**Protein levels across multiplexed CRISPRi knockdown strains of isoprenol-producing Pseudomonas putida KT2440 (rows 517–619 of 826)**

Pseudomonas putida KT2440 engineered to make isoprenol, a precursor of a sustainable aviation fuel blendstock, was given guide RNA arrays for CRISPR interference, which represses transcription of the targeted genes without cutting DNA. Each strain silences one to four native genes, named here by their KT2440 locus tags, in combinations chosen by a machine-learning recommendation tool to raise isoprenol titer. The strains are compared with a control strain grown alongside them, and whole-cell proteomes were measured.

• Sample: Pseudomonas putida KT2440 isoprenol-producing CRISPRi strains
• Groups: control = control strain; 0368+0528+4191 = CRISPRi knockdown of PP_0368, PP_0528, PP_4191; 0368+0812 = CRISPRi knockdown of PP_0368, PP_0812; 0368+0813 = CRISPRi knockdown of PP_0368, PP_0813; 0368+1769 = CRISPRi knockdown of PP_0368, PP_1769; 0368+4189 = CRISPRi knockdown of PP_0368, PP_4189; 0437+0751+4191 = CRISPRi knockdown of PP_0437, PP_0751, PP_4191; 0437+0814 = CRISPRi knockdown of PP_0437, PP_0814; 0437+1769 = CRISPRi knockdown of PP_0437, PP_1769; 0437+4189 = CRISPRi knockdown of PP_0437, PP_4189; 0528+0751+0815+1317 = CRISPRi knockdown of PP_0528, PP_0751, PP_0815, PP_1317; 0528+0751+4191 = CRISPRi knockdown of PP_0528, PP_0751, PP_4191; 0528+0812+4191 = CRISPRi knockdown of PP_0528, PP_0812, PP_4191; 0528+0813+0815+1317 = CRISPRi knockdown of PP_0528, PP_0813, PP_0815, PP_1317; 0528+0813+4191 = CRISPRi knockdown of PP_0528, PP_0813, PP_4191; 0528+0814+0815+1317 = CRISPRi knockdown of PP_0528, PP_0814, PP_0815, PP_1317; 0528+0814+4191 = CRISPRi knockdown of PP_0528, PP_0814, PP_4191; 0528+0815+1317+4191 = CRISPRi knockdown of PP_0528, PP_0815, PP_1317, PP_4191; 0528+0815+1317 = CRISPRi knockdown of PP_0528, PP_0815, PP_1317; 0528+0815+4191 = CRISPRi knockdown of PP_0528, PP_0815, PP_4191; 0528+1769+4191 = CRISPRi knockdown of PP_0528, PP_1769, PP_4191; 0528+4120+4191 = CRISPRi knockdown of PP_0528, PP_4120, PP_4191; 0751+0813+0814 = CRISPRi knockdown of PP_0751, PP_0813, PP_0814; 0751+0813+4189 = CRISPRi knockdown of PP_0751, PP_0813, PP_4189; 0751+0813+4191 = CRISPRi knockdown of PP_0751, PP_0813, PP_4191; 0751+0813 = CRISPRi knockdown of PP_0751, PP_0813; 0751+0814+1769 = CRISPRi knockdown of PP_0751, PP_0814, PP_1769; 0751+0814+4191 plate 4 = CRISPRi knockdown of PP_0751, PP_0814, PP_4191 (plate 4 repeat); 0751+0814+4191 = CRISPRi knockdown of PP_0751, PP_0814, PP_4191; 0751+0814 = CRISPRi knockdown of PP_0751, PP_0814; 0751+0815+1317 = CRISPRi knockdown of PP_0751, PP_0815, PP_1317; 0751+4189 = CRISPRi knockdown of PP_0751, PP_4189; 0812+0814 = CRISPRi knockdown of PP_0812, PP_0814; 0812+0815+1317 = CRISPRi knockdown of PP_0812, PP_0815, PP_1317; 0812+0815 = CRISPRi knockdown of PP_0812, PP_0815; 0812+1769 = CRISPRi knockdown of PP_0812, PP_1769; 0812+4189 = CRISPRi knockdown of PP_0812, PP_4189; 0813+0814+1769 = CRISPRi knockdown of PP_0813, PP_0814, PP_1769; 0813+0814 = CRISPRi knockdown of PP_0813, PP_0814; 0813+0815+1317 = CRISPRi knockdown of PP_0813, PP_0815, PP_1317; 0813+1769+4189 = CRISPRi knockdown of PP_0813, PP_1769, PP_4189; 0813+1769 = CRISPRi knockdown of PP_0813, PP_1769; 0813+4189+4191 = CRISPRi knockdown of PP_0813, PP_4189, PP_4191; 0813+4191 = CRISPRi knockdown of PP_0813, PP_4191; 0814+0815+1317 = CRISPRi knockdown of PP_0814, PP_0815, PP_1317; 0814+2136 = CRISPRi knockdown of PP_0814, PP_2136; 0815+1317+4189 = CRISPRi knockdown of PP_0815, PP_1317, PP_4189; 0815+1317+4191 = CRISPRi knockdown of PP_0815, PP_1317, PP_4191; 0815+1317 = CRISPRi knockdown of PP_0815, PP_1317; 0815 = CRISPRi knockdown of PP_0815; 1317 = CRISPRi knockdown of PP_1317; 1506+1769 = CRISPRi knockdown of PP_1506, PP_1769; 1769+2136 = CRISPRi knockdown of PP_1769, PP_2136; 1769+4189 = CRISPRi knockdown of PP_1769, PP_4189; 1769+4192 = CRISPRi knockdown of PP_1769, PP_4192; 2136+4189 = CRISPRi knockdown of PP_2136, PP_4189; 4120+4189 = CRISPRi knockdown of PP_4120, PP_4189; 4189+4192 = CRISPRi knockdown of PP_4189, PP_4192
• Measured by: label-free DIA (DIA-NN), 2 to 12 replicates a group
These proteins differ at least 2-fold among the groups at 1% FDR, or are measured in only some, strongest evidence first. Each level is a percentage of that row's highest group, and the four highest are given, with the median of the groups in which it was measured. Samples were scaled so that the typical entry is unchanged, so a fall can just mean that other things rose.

gene	accession	protein	levels
argC2	P59308	N-acetyl-gamma-glutamyl-phosphate reductase 2	control (100), 0815+1317+4191 (75), 0368+4189 (71), 0528+0815+1317+4191 (67), median of 23 (44)
htpX	Q88LQ8	Protease HtpX	0815+1317 (100), 0751+0813 (89), 0437+0814 (88), 0751+0814+4191 plate 4 (85), median of 58 (41)
PP_1616	Q88MF5	D-isomer specific 2-hydroxyacid dehydrogenase family protein	0815+1317 (100), 0528+0815+1317 (98), 0368+0812 (86), 0368+0813 (76), median of 58 (18)
sbcB	Q88N51	Exodeoxyribonuclease I	0813+1769+4189 (100), 0751+0814 (66), 0751+0813+4189 (65), 0815+1317+4191 (65), median of 58 (40)
PP_1666	Q88MA8	DUF2066 domain-containing protein	0812+0815+1317 (100), 0815+1317 (96), 0815 (92), 0814+0815+1317 (87), median of 58 (58)
PP_2648	Q88JK1	Universal stress protein family	0528+0815+1317+4191 (100), 0368+1769 (100), 0528+0815+4191 (96), 0528+0751+0815+1317 (92), median of 58 (52)
PP_1209	Q88NJ8	Cold-shock domain family protein	0751+0813+0814 (100), 0368+0528+4191 (99), 0813+0814 (94), 0813+4189+4191 (91), median of 58 (46)
PP_3704	Q88GL7	Uncharacterized protein	0813+0814 (100), 0813+4189+4191 (99), 0814+0815+1317 (98), 0812+0814 (98), median of 47 (73)
rplD	Q88QN4	Large ribosomal subunit protein uL4	0751+0813+4189 (100), 0368+0813 (99), control (96), 0815+1317+4191 (95), median of 58 (67)
fdxA	P0A122	Ferredoxin 1	0751+0813+0814 (100), 0813+0814+1769 (100), 0751+0813+4189 (95), 0368+0528+4191 (94), median of 58 (65)
PP_1826	Q88LV1	Hydrolase, isochorismatase family	0437+1769 (100), 0814+2136 (96), 1506+1769 (95), 1769+2136 (93), median of 58 (73)
PP_3680	Q88GP0	OLD protein-like TOPRIM domain-containing protein	0815+1317 (100), 0528+0815+1317 (99), 0368+0812 (88), 0528+1769+4191 (87), median of 58 (49)
rpsM	Q88QL3	Small ribosomal subunit protein uS13	2136+4189 (100), 0437+1769 (97), control (96), 4120+4189 (93), median of 58 (76)
radA	Q88E24	DNA repair protein radA	0528+1769+4191 (100), 1769+2136 (100), 0368+0813 (99), 0751+0814 (39), median of 57 (19)
bkdA2	Q88EQ1	2-oxoisovalerate dehydrogenase, beta subunit	0368+0813 (100), 0812+1769 (82), 0368+1769 (77), 0528+0815+1317 (61), median of 45 (32)
gcvP2	Q88CI9	Glycine dehydrogenase (decarboxylating) 2	0815 (100), 0813+0815+1317 (87), 0528+4120+4191 (72), 0528+0751+4191 (64), median of 43 (33)
PP_3107	Q88I92	DUF1795 domain-containing protein	0528+0815+1317 (100), 0815+1317 (88), 0813+0814+1769 (87), 0812+0815 (86), median of 58 (46)
ahpC	Q88K52	Alkyl hydroperoxide reductase, C subunit	1769+4189 (100), 0815 (88), 0751+0813+0814 (87), 1769+4192 (83), median of 58 (60)
PP_2686	Q88JG3	Transglutaminase-like superfamily domain protein	0528+0751+4191 (100), 0368+0528+4191 (87), 0815+1317+4191 (80), 1317 (72), median of 48 (23)
PP_5160	Q88CM0	DUF2059 domain-containing protein	1769+4192 (100), 0368+1769 (85), 0368+4189 (73), 4120+4189 (73), median of 57 (39)
galE	Q88I72	UDP-glucose-4-epimerase	0528+0751+4191 (100), 0528+0814+0815+1317 (78), 0815 (75), 0528+0812+4191 (69), median of 54 (36)
flhF	Q88EV9	Flagellar biosynthetic protein FlhF	0528+0813+0815+1317 (100), 0813+4189+4191 (99), 0528+1769+4191 (99), 1506+1769 (90), median of 58 (57)
accA	Q88MG4	Acetyl-coenzyme A carboxylase carboxyl transferase subunit alpha	0815+1317+4191 (100), 0751+0814+4191 plate 4 (99), 0528+0813+4191 (98), 0812+4189 (98), median of 58 (86)
rnk	Q88CF8	Nucleoside diphosphate kinase regulator	0815+1317 (100), 0368+0812 (91), 0815 (84), 0751+0813 (80), median of 58 (40)
glcB	Q88QX8	Malate synthase G	0437+0814 (100), 0812+0815 (87), 0528+1769+4191 (84), 0437+4189 (83), median of 58 (58)
PP_4178	Q88FC0	Dienelactone hydrolase family protein	0528+0813+4191 (100), 0528+0812+4191 (99), 0437+0814 (97), 0528+0815+4191 (96), median of 58 (83)
PP_2364	Q88KC6	Peptidase M14 domain-containing protein	1769+2136 (100), 0528+1769+4191 (97), 1506+1769 (96), 0528+0815+1317 (88), median of 58 (50)
PP_0165	Q88RG5	GGDEF domain protein	0437+0814 (100), 0814+0815+1317 (72), 0528+0813+0815+1317 (69), 0528+1769+4191 (68), median of 58 (27)
PP_5274	Q88CA7	YjiS-like domain-containing protein	1506+1769 (100), 1769+4189 (92), 1317 (70), 0751+0814+4191 (59), median of 28 (35)
PP_4864	Q88DG1	Branched-chain amino acid ABC transporter, ATP-binding protein	0528+0815+1317 (100), 2136+4189 (91), 0528+0815+1317+4191 (86), 0528+0814+4191 (82), median of 53 (22)
oprQ	Q88R66	Outer membrane protein OprE3	0813+1769+4189 (100), 0812+0815 (99), 0813+0814 (98), 1317 (95), median of 58 (75)
PP_0658	Q88Q40	Homocysteine S-methyltransferase family protein	0528+0815+1317+4191 (100), 0437+1769 (93), 0814+2136 (84), 4120+4189 (83), median of 58 (60)
aceF	Q88QZ6	Acetyltransferase component of pyruvate dehydrogenase complex	1506+1769 (100), 0813+1769+4189 (97), 0751+0814 (96), 0368+1769 (94), median of 58 (78)
PP_5090	Q88CU0	Cell division protein	0528+0751+4191 (100), 0368+0528+4191 (87), 0751+0813+0814 (72), 0815+1317+4191 (69), median of 58 (33)
PP_1348	Q88N67	MutT/nudix family protein/thiamine-phosphate pyrophosphorylase, putative	0813+0814+1769 (100), 0751+0813+0814 (97), 0751+0813+4189 (92), 0751+0814 (69), median of 58 (33)
rpsR	Q88DE9	Small ribosomal subunit protein bS18	2136+4189 (100), 0815+1317+4191 (95), 0751+0815+1317 (90), 0813+1769+4189 (85), median of 58 (47)
cumA	Q88P19	Multicopper oxidase	0368+0812 (100), 0751+0813 (88), 0814+0815+1317 (80), 0528+0751+0815+1317 (78), median of 43 (37)
PP_1418	Q88N00	Tricarboxylate transport protein TctC, putative	0751+0813+0814 (100), 0814+2136 (64), 0813+0814 (50), 0812+0814 (37), median of 21 (17)
fruA	Q88PQ3	Phosphotransferase system, fructose-specific IIBC component	0751+0814+1769 (100), 0751+0813+4191 (73), 0813+1769 (67), 0528+0814+4191 (63), median of 58 (22)
PP_1057	Q88NZ6	Transcriptional regulator, PadR family	0813+0814+1769 (100), 0528+0751+0815+1317 (99), 0528+0813+0815+1317 (94), 0751+0814+1769 (93), median of 58 (55)
mgtE	Q88EJ1	Magnesium transporter MgtE	0751+4189 (100), 0813+4191 (100), 0815+1317+4191 (88), 0437+0751+4191 (86), median of 58 (39)
PP_0886	Q88PG4	DUF541 domain-containing protein	0528+0815+1317 (100), 0815+1317 (93), 0812+0815 (82), 0437+4189 (81), median of 58 (55)
PP_3509	Q88H56	Glyoxalase family protein	0528+0815+1317+4191 (100), 0815+1317 (98), 0528+0751+0815+1317 (69), 0528+1769+4191 (69), median of 55 (38)
PP_0085	Q88RP4	DUF883 domain-containing protein	4189+4192 (100), 0751+4189 (82), 1769+4189 (75), 0751+0814+4191 plate 4 (68), median of 44 (40)
PP_4315	Q88EY5	Phenazine biosynthesis protein, PhzF family	0528+0815+1317 (100), 1506+1769 (98), 0528+0813+0815+1317 (95), 0528+1769+4191 (95), median of 58 (64)
rmlB	Q88LZ1	dTDP-glucose 4,6-dehydratase	0368+0813 (100), 0368+0812 (97), 0751+0813 (89), 0751+0814+1769 (88), median of 58 (64)
PP_2424	Q88K67	RNA 2',3'-cyclic phosphodiesterase	0528+0815+1317 (100), 0528+0814+4191 (98), 0528+0813+0815+1317 (93), 0528+4120+4191 (92), median of 27 (71)
PP_0019	Q88RW0	Uncharacterized protein	1769+4189 (100), 0813+1769 (97), 0751+0813+0814 (95), 0813+1769+4189 (92), median of 57 (51)
PP_3930	Q88FZ6	Glycine zipper domain-containing protein	0751+0813+4191 (100), 0815+1317+4189 (95), 0751+0813+0814 (49), 0751+0813+4189 (48), median of 11 (17)
PP_4428	Q88EM6	Amino acid ABC transporter, periplasmic amino acid-binding protein	0814+2136 (100), 0751+0814 (99), 0812+0814 (97), 0813+0814+1769 (77), median of 48 (35)
rlmD	Q88MB9	23S rRNA (uracil(1939)-C(5))-methyltransferase RlmD	0815+1317+4191 (100), 0813+4191 (96), 0751+0813+4189 (96), 0368+0528+4191 (93), median of 58 (50)
lpdV	Q88EP9	Dihydrolipoyl dehydrogenase	0751+0813+0814 (100), 0528+0751+4191 (83), 0813+4189+4191 (80), 0815+1317+4191 (60), median of 36 (31)
PP_2032	Q88LA3	ATPase, putative	0815 (100), 0751+0813+4191 (92), 0368+0528+4191 (91), 0528+0814+4191 (89), median of 57 (46)
fadB1x	Q88KS2	Enoyl-CoA hydratase/isomerase FadB1x	0813+4189+4191 (100), 0751+0813+0814 (95), 0815+1317 (93), 0815 (93), median of 58 (61)
PP_0052	Q88RS7	Metallo-beta-lactamase family protein	0815 (100), 0528+4120+4191 (79), 0528+0814+0815+1317 (78), 0437+0814 (77), median of 57 (51)
PP_4870	Q88DF5	Azurin	0528+0813+0815+1317 (100), 0815+1317+4191 (91), 0814+0815+1317 (91), control (88), median of 58 (56)
astE	Q88EI7	Succinylglutamate desuccinylase	0751+0814+1769 (100), 0813+1769 (99), 4189+4192 (98), 0528+0812+4191 (97), median of 58 (61)
PP_2867	Q88IY2	Pyridine nucleotide-disulphide oxidoreductase family protein	0815+1317 (100), 0437+1769 (88), 0528+1769+4191 (72), 0815 (72), median of 58 (50)
PP_2131	Q88L06	ABC transporter, ATP-binding protein	0815+1317+4191 (100), 0528+0815+1317+4191 (99), 0813+1769 (98), 0813+1769+4189 (97), median of 58 (77)
PP_0484	Q88QK6	Major facilitator family transporter	0368+0813 (100), 0751+0813+4189 (89), 0751+0814 (89), 0528+0813+0815+1317 (84), median of 44 (30)
mnmG	Q88RW8	tRNA uridine 5-carboxymethylaminomethyl modification enzyme MnmG	0751+0813+0814 (100), 0751+0814+1769 (63), 0813+0814+1769 (57), 0528+0751+4191 (56), median of 58 (37)
oprE	Q88R99	Porin E	0813+0814+1769 (100), 0813+1769+4189 (96), 0437+0814 (95), 0751+0813+4189 (92), median of 58 (67)
gltD	Q88CV5	Glutamate synthase, small subunit	0368+0813 (100), 0751+0814+1769 (77), 0751+0813+4189 (73), 1769+4189 (72), median of 58 (61)
ilvN	Q88DY9	Acetolactate synthase, small subunit	0528+0815+1317+4191 (100), 0815+1317+4191 (96), 1769+2136 (85), 1506+1769 (81), median of 58 (50)
PP_2673	Q88JH6	Pentapeptide repeat family protein	1769+4189 (100), 0815+1317+4191 (73), 0813+1769+4189 (24), 1317 (15), median of 5 (24)
greA	Q88DU7	Transcription elongation factor GreA	0751+0814 (100), 0751+0814+1769 (99), 0813+1769+4189 (97), 0815+1317+4191 (92), median of 58 (52)
PP_0111	Q88RL8	Sco1/SenC family protein	0813+0815+1317 (100), 0528+0815+1317 (93), 0814+2136 (89), 0437+0814 (82), median of 58 (47)
era	Q88MY4	GTPase Era	2136+4189 (100), 0815+1317+4191 (85), 0528+0814+4191 (83), control (82), median of 58 (66)
birA	Q88QQ1	Bifunctional ligase/repressor BirA	1769+2136 (100), 0751+0814 (97), 0368+0528+4191 (79), 0813+0814+1769 (79), median of 41 (47)
dut	Q88C95	Deoxyuridine 5'-triphosphate nucleotidohydrolase	0751+0814+1769 (100), 1769+4192 (95), 0751+0813+4191 (94), 1769+4189 (94), median of 58 (56)
PP_2396	Q88K95	DUF4174 domain-containing protein	0528+1769+4191 (100), 0813+4189+4191 (92), 0812+0815+1317 (87), 0528+0813+0815+1317 (87), median of 58 (52)
ccmE	Q88EX9	Cytochrome c-type biogenesis protein CcmE	1769+4189 (100), control (99), 0751+0813+4191 (94), 0751+0813+4189 (93), median of 54 (52)
cysB	Q88KG3	Transcriptional regulator CysB	0528+1769+4191 (100), 0437+1769 (94), 0812+0815+1317 (92), 0528+0813+0815+1317 (86), median of 58 (59)
ccoO-2	Q88F43	Cytochrome c oxidase, cbb3-type, subunit II	0815+1317+4191 (100), control (72), 0815 (67), 0528+0814+4191 (61), median of 45 (45)
fumC	Q88M20	Fumarate hydratase class II	0528+0751+0815+1317 (100), 0528+4120+4191 (87), 0528+0815+1317 (86), 0368+1769 (76), median of 58 (43)
hpf	P0A147	Ribosome hibernation promoting factor	0528+4120+4191 (100), 0815+1317+4191 (99), 0528+0815+1317 (98), 0368+4189 (97), median of 58 (64)
cheZ	Q88EW3	Protein phosphatase CheZ	0368+0813 (100), 0528+0751+0815+1317 (72), 0528+0814+0815+1317 (71), 0528+1769+4191 (70), median of 57 (29)
lpd3	Q88C17	Dihydrolipoyl dehydrogenase	0815 (100), 0368+1769 (94), 0528+0815+4191 (86), 0815+1317 (83), median of 58 (39)
PP_3839	Q88G86	Alcohol dehydrogenase, zinc-containing	0528+0815+1317+4191 (100), 0528+0815+4191 (67), 0528+0814+0815+1317 (65), 0815 (65), median of 58 (49)
pdxA	Q88QT5	4-hydroxythreonine-4-phosphate dehydrogenase	0528+0751+4191 (100), 0751+0813+0814 (93), 0751+0814+4191 plate 4 (81), 0812+0815+1317 (76), median of 57 (48)
prfC	Q88PH8	Peptide chain release factor 3	0751+0813+4191 (100), 4120+4189 (96), 2136+4189 (94), 0815+1317+4191 (92), median of 58 (66)
PP_1392	Q88N24	NAD-binding protein, putative	4189+4192 (100), 0528+0812+4191 (55), 0815+1317 (53), 0528+0813+4191 (53), median of 58 (34)
rpsJ	Q88QN6	Small ribosomal subunit protein uS10	0813+1769+4189 (100), 0751+0813+0814 (88), 0751+0813+4189 (86), 0751+4189 (81), median of 58 (51)
PP_2354	Q88KD6	Sensory box histidine kinase/response regulator	0528+1769+4191 (100), 4189+4192 (84), 0528+0814+4191 (84), 0815 (77), median of 56 (40)
PP_1598	Q88MH3	Zinc metalloprotease	0751+4189 (100), 1506+1769 (86), 0812+0815 (84), 0368+4189 (81), median of 54 (28)
PP_3404	Q88HF5	AB hydrolase-1 domain-containing protein	1769+2136 (100), 0528+0815+1317 (83), 1769+4192 (76), 1769+4189 (61), median of 58 (31)
PP_0181	Q88RE9	TIGR02647 family protein	1769+4192 (100), 0813+0815+1317 (95), 0813+4191 (94), 1769+4189 (93), median of 58 (65)
infC	Q88K26	Translation initiation factor IF-3	0751+0813+4189 (100), 0751+0814 (94), 0813+1769+4189 (90), 0751+0814+1769 (88), median of 58 (72)
PP_5232	Q88CE9	Transcriptional regulator SutA RNAP-binding domain-containing protein	0751+0813+4189 (100), 0751+0814+1769 (72), 0813+1769+4189 (66), 0528+0814+4191 (66), median of 58 (46)
PP_3622	Q88GU5	Isoquinoline 1-oxidoreductase, beta subunit, putative	0815 (100), 0815+1317+4191 (59), 0528+0751+4191 (57), 0815+1317 (57), median of 35 (31)
PP_5007	Q88D21	Polyhydroxyalkanoate granule-associated protein GA2	0813+0815+1317 (100), 0815 (96), 0437+0814 (94), 0814+2136 (91), median of 58 (64)
PP_4293	Q88F07	Nucleoside-specific outer membrane channel protein Tsx	0813+0814+1769 (100), 0751+0814 (99), 0751+0814+1769 (89), 0813+1769 (88), median of 58 (63)
pepN	Q88LB8	Aminopeptidase N	0528+1769+4191 (100), 0528+0815+1317 (85), 0812+0815+1317 (84), 0812+0815 (82), median of 58 (68)
codB	Q88I15	Cytosine transporter	0437+4189 (100), 0751+0814+4191 (70), 0813+1769 (68), 0751+0813+4189 (49), median of 52 (26)
PP_1475	Q88MU3	CAIB/BAIF family protein	0528+1769+4191 (100), 0815 (93), 0528+0814+0815+1317 (82), 0437+0814 (78), median of 58 (31)
PP_3650	Q88GR8	MutT/nudix family protein	0528+1769+4191 (100), 0368+0813 (94), 0368+0812 (68), 0751+0813 (62), median of 46 (25)
rplM	Q88N97	Large ribosomal subunit protein uL13	0368+0813 (100), 1769+2136 (85), 0368+4189 (84), 0437+1769 (81), median of 58 (50)
minE	Q88M43	Cell division topological specificity factor	0368+0813 (100), 0528+1769+4191 (93), 0368+0812 (91), 0528+0814+0815+1317 (83), median of 58 (53)
gltA	Q88FA4	Citrate synthase	0812+0815 (100), 0813+1769+4189 (87), 0437+0814 (80), 0437+4189 (80), median of 58 (66)
rplL	P0A157	Large ribosomal subunit protein bL12	0368+4189 (100), 1769+4192 (95), 0528+0815+1317+4191 (94), 0751+4189 (93), median of 58 (69)
PP_2656	Q88JJ3	Phosphate-binding protein PstS	0815 (100), 0528+0813+0815+1317 (98), 0813+0814+1769 (77), 0528+0751+4191 (76), median of 58 (48)
PP_5235	Q88CE6	Ubiquinone biosynthesis accessory factor UbiK	0812+4189 (100), 0813+1769+4189 (98), 0814+2136 (95), 0815 (93), median of 58 (61)
PP_1261	Q88NF1	D-isomer specific 2-hydroxyacid dehydrogenase family protein	1769+4189 (100), 1506+1769 (91), 1769+4192 (83), 0813+4191 (80), median of 58 (53)